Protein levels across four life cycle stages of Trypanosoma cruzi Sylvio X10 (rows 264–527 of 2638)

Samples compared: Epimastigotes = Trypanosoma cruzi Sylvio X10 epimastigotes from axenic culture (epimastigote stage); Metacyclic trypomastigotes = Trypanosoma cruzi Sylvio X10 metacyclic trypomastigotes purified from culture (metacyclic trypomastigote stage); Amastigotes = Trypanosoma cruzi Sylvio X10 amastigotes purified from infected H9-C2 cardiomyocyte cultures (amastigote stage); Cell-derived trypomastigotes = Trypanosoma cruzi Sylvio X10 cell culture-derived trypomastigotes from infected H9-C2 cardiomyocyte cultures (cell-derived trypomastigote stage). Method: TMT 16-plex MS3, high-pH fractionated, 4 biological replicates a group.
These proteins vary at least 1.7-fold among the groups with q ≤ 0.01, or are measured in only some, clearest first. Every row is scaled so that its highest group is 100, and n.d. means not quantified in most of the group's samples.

gene_name,name,Epimastigotes,Metacyclic trypomastigotes,Amastigotes,Cell-derived trypomastigotes
C4B63_214g13,Putative UDP-Gal or UDP-GlcNAc-dependent glycosyltransferase,100,18,12,34
C4B63_2g412,Putative R27-2 protein,100,21,7,24
C4B63_31g54,Putative vesicle-associated membrane protein,16,30,100,40
C4B63_54g29,Small ribosomal subunit protein eS1,100,20,15,82
TCDM_08555,ERGIC and golgi family 3,14,33,100,78
C4B63_75g59,40S ribosomal protein S6,28,12,35,100
C4B63_15g19,Putative NADH-dependent fumarate reductase,100,48,11,31
C4B63_47g31,adenylate kinase,17,28,100,22
C4B63_19g46,Putative retrotransposon hot spot protein (RHS),13,50,100,48
C4B63_47g35,Putative lysosomal alpha-mannosidase,14,14,100,33
TCDM_04237,Uncharacterized protein,14,53,100,89
Tc00.1047053508257.150,Small nuclear ribonucleoprotein Sm D3,15,52,100,38
C3747_14g197,START domain-containing protein,14,23,95,100
C4B63_155g10,Putative trans-sialidase,11,100,19,8
C4B63_431g2,Putative glutamamyl carboxypeptidase,89,100,7,9
C4B63_83g85,Phospholipase B-like,12,20,100,18
TCDM_04375,non-specific serine/threonine protein kinase,11,100,28,60
ECC02_008852,Aminotransferase class I/classII domain-containing protein,100,64,11,33
TCDM_14364,Uncharacterized protein,43,16,100,12
C4B63_28g67,SET domain-containing protein,15,36,84,100
MIP,peptidylprolyl isomerase,11,11,32,100
C3747_24g19,tRNA-dihydrouridine(47) synthase,42,13,25,100
RibpS4,40S ribosomal protein S4,100,20,19,72
TCDM_08446,Protein disulfide isomerase,100,78,14,23
TCDM_07700,Calpain-like cysteine peptidase,100,8,n.d.,28
ECC02_002953,Uncharacterized protein,16,88,100,45
C4B63_20g221,Uncharacterized protein,100,75,19,15
C4B63_11g52,Uncharacterized protein,8,28,23,100
A0A1L3ITQ0,Surface antigen GP90,n.d.,100,6,n.d.
C4B63_15g15,dolichyl-diphosphooligosaccharide--protein glycotransferase,15,22,58,100
Tc00.1047053509685.40,"Trans-sialidase, putative",14,19,11,100
ECC02_008895,Glutamate dehydrogenase,100,22,12,17
TCDM_06519,UDP-glucose:glycoprotein glucosyltransferase,16,19,38,100
C4B63_2g354,Isopentenyl-diphosphate delta-isomerase,100,30,10,35
C4B63_14g12,adenylate cyclase,6,100,19,13
ECC02_001753,60S ribosomal protein L13,70,12,27,100
Tc00.1047053511507.100,NFACT RNA-binding domain-containing protein,13,50,100,83
TCDM_00874,fumarate hydratase,17,48,100,18
ECC02_005312,60S ribosomal protein L10,41,12,27,100
ECC02_006710,Alanine racemase C-terminal domain-containing protein,39,100,n.d.,10
ECC02_005043,Elongation of fatty acids protein,100,17,12,35
ECC02_007231,Sialidase domain-containing protein,n.d.,5,n.d.,100
C4B63_3g1116,Mitochondrial carrier protein,100,13,8,26
TCDM_05391,Elongation of fatty acids protein,100,16,15,25
ECC02_000833,EF-hand domain-containing protein,14,85,100,95
C4B63_233g19,Ribosomal protein L15,39,15,10,100
C4B63_10g119,Putative 60S ribosomal protein L4,81,15,16,100
ECC02_001470,Sialidase domain-containing protein,10,100,24,12
TCDM_10749,Retrotransposon hot spot (RHS) protein,52,100,n.d.,13
C4B63_131g51,Putative retrotransposon hot spot protein (RHS),100,49,16,54
TCDM_03454,Cilia- and flagella-associated protein 206,8,60,30,100
Tc00.1047053511737.50,Leucine-rich repeat protein (LRRP),10,26,13,100
ECC02_002814,WASH complex subunit strumpellin,10,51,100,33
C4B63_319g2,Uncharacterized protein,10,14,42,100
C4B63_39g324,Aminomethyltransferase,100,43,15,27
C4B63_24g1258c,Uncharacterized protein,100,45,22,15
TCDM_05371,Signal recognition particle subunit SRP72,100,35,15,40
C4B63_24g176,End-binding protein 1,19,38,100,50
TCDM_09216,Protein kinase,74,42,14,100
TCDM_00045,Transmembrane protein,100,56,14,24
C3747_139g48,Putative 40S ribosomal protein S9,16,14,34,100
TCDM_02298,Phytoene synthase,100,22,22,14
O00822,Large ribosomal subunit protein eL28,79,13,40,100
TCDM_02249,Golgi SNARE protein,17,20,100,95
C4B63_21g284,Hemagluttinin family protein,19,36,100,46
C4B63_35g191,6-phosphogluconolactonase,17,82,100,19
TCDM_06036,Glycerate kinase,100,31,7,54
C4B63_21g35,Putative Ras-related protein RabX1,18,35,100,47
C3747_1g681,Putative pre-rRNA-processing protein PNO1,100,14,9,27
TCDM_00500,t-SNARE coiled-coil homology domain-containing protein,15,26,100,17
Tc00.1047053509051.20,"Amastin, putative",16,100,26,9
C4B63_18g325,Putative endosomal trafficking protein RME-8,12,39,100,66
C4B63_16g176,Neutral sphingomyelinase activation associated factor-like protein,20,27,16,100
C3747_272g3,Uncharacterized protein,100,54,12,21
ECC02_001667,Glycerol-3-phosphate dehydrogenase NAD-dependent N-terminal domain-containing protein,17,75,100,89
C3747_63g50c,Putative acyl-CoA binding protein,12,12,100,73
Tc00.1047053507915.10,Uncharacterized protein,10,100,48,70
C3747_136g78,Ras-related protein Rab-14,17,35,100,39
C4B63_70g572c,Putative cytochrome b5,100,39,10,20
TCDM_00262,mitogen-activated protein kinase kinase,14,58,58,100
C4B63_12g388,Uncharacterized protein,12,20,100,87
TCDM_14191,Ribosomal protein L37,27,11,24,100
MOQ_004828,"Protein kinase, putative,serine/threonine protein kinase, putative",15,51,61,100
TCDM_01307,Asparagine synthetase a,22,37,100,79
TCDM_07114,Uncharacterized protein,100,14,n.d.,22
ECC02_001237,Uncharacterized protein,18,20,100,53
C4B63_64g186,"Putative trans-sialidase, Group V",13,18,17,100
C4B63_351g27c,DUF1935 domain-containing protein,21,100,18,7
C3747_58g59c,Putative RNA-binding protein,18,50,100,90
C4B63_340g16,Fatty acyl-CoA reductase,100,10,n.d.,53
Tc00.1047053510647.30,tryptophan--tRNA ligase,18,18,100,62
C4B63_17g118,CRAL-TRIO domain-containing protein,24,14,100,71
TCDM_00294,Peptidyl-prolyl cis-trans isomerase,19,28,100,67
TCDM_12595,Trans-sialidase,62,100,10,14
C4B63_26g278,Arginine kinase,14,100,41,88
C4B63_19g22,WW domain-containing protein,14,38,92,100
C4B63_32g234,40S ribosomal protein S8,100,18,24,77
Tc00.1047053507093.44,Dynein light chain,28,65,9,100
Tc00.1047053509793.30,"Kinetoplast DNA-associated protein, putative",28,10,100,32
C4B63_116g3,Plasma membrane ATPase,8,100,n.d.,n.d.
ppdk2,"Pyruvate, phosphate dikinase",100,57,18,63
TCDM_05191,Thioredoxin domain-containing protein,100,42,18,32
Tc00.1047053506871.40,Bardet-Biedl syndrome 9 protein,16,60,100,64
Tc00.1047053511805.20,"Trichohyalin, putative",14,100,42,58
C4B63_92g106,Phosphatidylinositol-4-phosphate 5-kinase-like protein,100,15,n.d.,9
C4B63_37g419,Putative retrotransposon hot spot (RHS) protein,14,36,93,100
C4B63_77g67,"Putative trans-sialidase, Group III",n.d.,5,4,100
Tc00.1047053506817.30,"Ribosomal protein L27, putative",100,14,23,89
TCDM_02419,5-oxoprolinase,14,31,100,23
Tc00.1047053507811.30,ATP-dependent RNA helicase,20,44,100,67
TCDM_01337,Uncharacterized protein,100,45,14,50
C4B63_87g8,Putative glutamamyl carboxypeptidase,100,80,16,41
C3747_29g206,TPR protein,19,23,100,64
TCDM_01477,Ubiquitin hydrolase,19,46,100,97
Tc00.1047053506327.50,Uncharacterized protein,20,48,100,42
TCDM_08466,cytochrome-b5 reductase,38,100,16,13
C4B63_28g163,Uncharacterized protein,100,17,60,28
C4B63_4g422,Kinesin-like protein,22,64,100,40
C4B63_63g81,Protein transport protein SEC23,20,40,100,73
C4B63_17g249,PPM-type phosphatase domain-containing protein,16,56,100,57
C4B63_207g16,Putative 40S ribosomal protein S2,100,21,16,52
C4B63_39g350,Membrane-bound acid phosphatase 2,100,12,n.d.,27
C4B63_47g125,Putative trans-sialidase,5,10,n.d.,100
A0A2S1JL57,Aldo/keto reductase,100,91,24,16
Tcrab11,Putative GTP-binding protein RAB11,20,50,100,82
Q9XY64,p28 protein,100,56,14,16
B3VSM5,Trans-sialidase,n.d.,3,n.d.,100
Tc00.1047053509509.20,"C-1-tetrahydrofolate synthase, cytoplasmic, putative",100,69,23,28
C4B63_80g4,Unconventional myosin,100,13,n.d.,23
ECC02_006724,Uncharacterized protein,100,14,31,26
C4B63_23g191,EF-hand domain-containing protein,20,33,100,76
Tc00.1047053506779.60,"DNA-direcetd RNA polymerase II, subunit 9, putative",12,40,100,50
C3747_10g640,MsrB domain-containing protein,33,38,100,21
TCDM_01530,LRRK2 ARM repeat domain-containing protein,19,37,77,100
C3747_247g16,DRBM domain-containing protein,100,22,15,31
C3747_136g569c,Uncharacterized protein,20,17,100,77
ECC02_009752,Uncharacterized protein,100,10,35,23
TCDM_13219,Trans-sialidase,10,12,15,100
TCDM_14375,40S ribosomal protein S25,69,29,17,100
C4B63_54g69,Aspartate aminotransferase,41,19,11,100
TCDM_01274,Nicalin,100,43,17,36
C4B63_19g80,Putative epsin,18,37,100,40
Tc00.1047053503395.50,40S ribosomal protein S12,19,21,66,100
TCDM_02821,Thiolase protein-like protein,19,95,100,59
Tc00.1047053509339.10,Uncharacterized protein,16,100,56,28
C4B63_21g251,Uncharacterized protein,100,15,44,25
C3747_1g478,Frag1/DRAM/Sfk1 family,100,23,29,13
TCDM_07828,Topoisomerase I C-terminal domain-containing protein,21,45,100,75
Tc00.1047053508965.70,CSD domain-containing protein,38,100,11,12
C3747_62g185,Putative actin,21,44,100,44
C3747_43g125,Nodulin-like domain-containing protein,100,46,14,22
C3747_126g141,Target of rapamycin (TOR) kinase 1,6,73,40,100
TCDM_01153,C3H1-type domain-containing protein,70,12,100,51
C4B63_11g57,D-alanyl-glycyl endopeptidase-like protein,100,56,17,28
C4B63_4g515,Uncharacterized protein,64,19,100,28
TCDM_11487,Neutral sphingomyelinase activation associated factor-like protein,11,45,63,100
MOQ_008343,"40S ribosomal protein S2, putative",100,17,15,41
TCDM_13966,Ribosomal protein S19,19,16,41,100
C4B63_8g189,Putative chaperone DNAJ protein,100,51,13,14
C4B63_35g375,Uncharacterized protein,70,16,100,16
C3747_89g850c,Small nuclear ribonucleoprotein E,17,49,100,31
C3747_28g351,Dynein heavy chain region D6 P-loop domain-containing protein,31,22,68,100
Tc00.1047053510579.70,"Nascent polypeptide associated complex subunit, putative",100,30,16,46
C4B63_38g295,Putative choline/carnitine O-acyltransferase,20,67,100,30
C3747_187g137c,Uncharacterized protein,14,62,100,35
TCDM_14108,Arf-GAP domain-containing protein,21,39,100,88
TCDM_11325,Hexosyltransferase,71,13,n.d.,100
TCDM_07451,Uncharacterized protein,100,14,73,22
C4B63_55g56,Uncharacterized protein,22,100,85,44
C4B63_1g44,Uncharacterized protein,7,100,54,95
C4B63_104g102,Uncharacterized protein,78,100,14,13
Tc00.1047053506885.14,Ribosomal protein L37,12,11,31,100
Tc00.1047053511239.10,Uncharacterized protein,16,35,100,88
C4B63_20g45,Chromatin target of PRMT1 protein C-terminal domain-containing protein,n.d.,14,73,100
C3747_313g15,Putative thiolase protein-like protein,26,53,100,37
C4B63_87g15,Putative Golgi/lysosome glycoprotein 1,18,30,100,24
C4B63_45g202,Leishmanolysin-like peptidase,23,41,12,100
C4B63_2g396,Uncharacterized protein,100,46,17,19
Tc00.1047053506679.100,"40S ribosomal protein S18, putative",74,25,29,100
TCDM_04050,Deoxyhypusine synthase,100,39,17,38
TCDM_02777,Regulatory subunit of protein kinase a-like protein,65,45,100,20
C4B63_232g21,"Putative trans-sialidase, Group I",7,58,9,100
C3747_146g13,Putative 60S ribosomal protein L13a,94,14,32,100
TCDM_05507,Uncharacterized protein,11,76,31,100
ABCG1,ABCG1 protein,100,52,15,21
TCDM_08781,Double-strand-break repair protein rad21,15,14,100,23
C4B63_86g56,Putative glyceraldehyde-3-phosphate dehydrogenase,11,100,48,79
C4B63_101g21,FYVE-type domain-containing protein,20,44,100,37
C4B63_32g32,Uncharacterized protein,45,100,28,19
C4B63_47g68,Epsin,20,25,100,30
C4B63_2g152,Chromosome passenger complex (CPC) protein INCENP N terminal,100,28,12,22
C4B63_49g113,F-box and WD40 domain containing protein,21,40,100,71
C4B63_23g10,"Putative trans-sialidase, Group VIII",n.d.,5,n.d.,100
Tc00.1047053508231.174,GTPase activating protein,10,100,40,16
C4B63_2g223,Uncharacterized protein,27,19,89,100
C4B63_26g317,Threonyl/alanyl tRNA synthetase SAD domain-containing protein,100,27,19,28
C3747_385g6,Uncharacterized protein,100,6,n.d.,7
C4B63_167g34,Putative retrotransposon hot spot (RHS) protein,100,63,14,32
TCDM_02614,Mu-adaptin 1,24,41,100,56
Tc00.1047053508899.110,"Actin-related protein 2, putative",20,35,100,35
Tc00.1047053510073.50,"Elongation factor 1-gamma (EF-1-gamma), putative",23,69,100,49
C4B63_42g248,Alkylglycerone-phosphate synthase,100,48,21,38
C3747_366g24,Putative 40S ribosomal protein S11,60,21,29,100
C4B63_21g249,Putative nucleoside phosphatase,48,16,100,78
C4B63_159g4,"Putative trans-sialidase, Group II",12,19,26,100
C3747_69g153,Nucleolar pre-ribosomal-associated protein 1 C-terminal domain-containing protein,100,15,13,30
C4B63_35g78,Flagellar calcium-binding 24 kDa protein,18,93,62,100
C4B63_54g172,Coatomer subunit zeta,21,46,100,81
TCDM_07923,Sec1 family transport protein,26,48,100,89
TCDM_07301,LysM domain-containing protein,100,63,15,44
ECC02_005092,Vacuolar protein 14 C-terminal Fig4-binding domain-containing protein,13,27,100,47
TCDM_06206,Fatty acyl CoA synthetase 2,75,100,86,24
TCDM_07422,Flagellar attachment zone protein 1 conserved domain-containing protein,100,59,15,13
TCDM_00441,U3 small nucleolar RNA-associated protein 14,100,15,22,34
C4B63_196g30,MATH domain-containing protein,24,29,100,51
C3747_9g249,Putative glycosomal transporter (GAT3),100,57,21,74
Tc52,Thiol transferase Tc52,100,59,16,12
MOQ_002385,Fibronectin type-III domain-containing protein,11,100,37,74
TCDM_02137,Aldehyde dehydrogenase,100,48,18,33
TCDM_07892,NADH-dependent fumarate reductase,100,47,14,35
C4B63_14g5,Putative hexose transporter,100,74,7,37
C4B63_4g487,Methyltransferase type 11 domain-containing protein,100,29,n.d.,20
Tc00.1047053506559.470,"Ribosomal protein L35A, putative",71,13,22,100
TCDM_05286,Mitochondrial carrier protein,100,29,8,34
C3747_13g841c,Putative 40S ribosomal protein S15A,48,23,54,100
C4B63_295g27,Putative 60S ribosomal protein L6,100,20,31,69
TCDM_01290,60S ribosomal export protein NMD3,100,23,12,36
TCDM_09282,Uncharacterized protein,100,15,25,23
C4B63_53g146,Elongation factor 1 beta central acidic region eukaryote domain-containing protein,100,11,10,9
C3747_71g797c,Heat shock factor binding protein 1,21,35,100,45
C4B63_5g307,"Putative trans-sialidase, Group V",10,22,30,100
C3747_124g69,Putative 60S ribosomal protein L11,81,27,28,100
C4B63_28g148,Putative DnaJ chaperone protein,100,14,23,15
C4B63_14g140,"Putative trans-sialidase, Group I",n.d.,4,n.d.,100
C4B63_361g14,Nucleoside 2-deoxyribosyltransferase,100,38,16,21
Tc00.1047053511277.160,Ribosomal protein,100,26,12,70
C4B63_127g27,Cilia- and flagella-associated protein 43,19,63,46,100
C3747_36g722c,Succinate dehydrogenase subunit,19,59,93,100
Tc00.1047053511001.120,60S ribosomal protein L18a,100,22,36,98
C4B63_19g140,Putative elongation factor 2,100,55,24,29
C4B63_28g114,Triosephosphate isomerase,38,34,25,100
C4B63_72g79,Putative inositol 5-phosphatase 1,63,22,28,100
C3747_13g183,Nodulin-like domain-containing protein,35,15,28,100
C3747_133g6,"Putative trans-sialidase, Group V",n.d.,7,n.d.,100
C4B63_112g84c,Histone H2B,20,42,100,54
ECC02_005042,Elongation of fatty acids protein,100,16,22,30
TCDM_14413,PA domain-containing protein,100,15,28,76
Tc00.1047053508461.80,Prostaglandin F2alpha synthase,100,15,11,11
C3747_1g707,Putative 60S ribosomal subunit protein L31,98,25,20,100
C3747_47g287,Putative Zinc-finger containing protein,100,27,18,31
C4B63_9g219,protein-tyrosine-phosphatase,100,24,28,71
C4B63_14g62,Putative kinetoplast DNA-associated protein,14,24,100,48
C4B63_14g3,Putative hexose transporter,16,38,93,100
C4B63_84g25,Putative sterol C-24 reductase,100,77,23,22
TCDM_08875,Myosin heavy chain,100,17,25,32
C4B63_6g139,Putative NADPH--cytochrome P450 reductase,100,21,22,71
TCDM_07220,Cytoskeleton associated protein,15,36,100,41
C4B63_2g355,Nuclear protein,12,100,28,84
C3747_212g40,DNA-directed RNA polymerase,19,44,100,63
C4B63_2g732,Uncharacterized protein,100,66,15,33
C4B63_23g82,Uncharacterized protein,22,47,100,83
TCDM_00418,Nuclear segregation protein,74,40,22,100
C4B63_101g10,Methyltransferase,100,39,20,47
C4B63_93g62,Pentacotripeptide-repeat region of PRORP domain-containing protein,100,32,17,39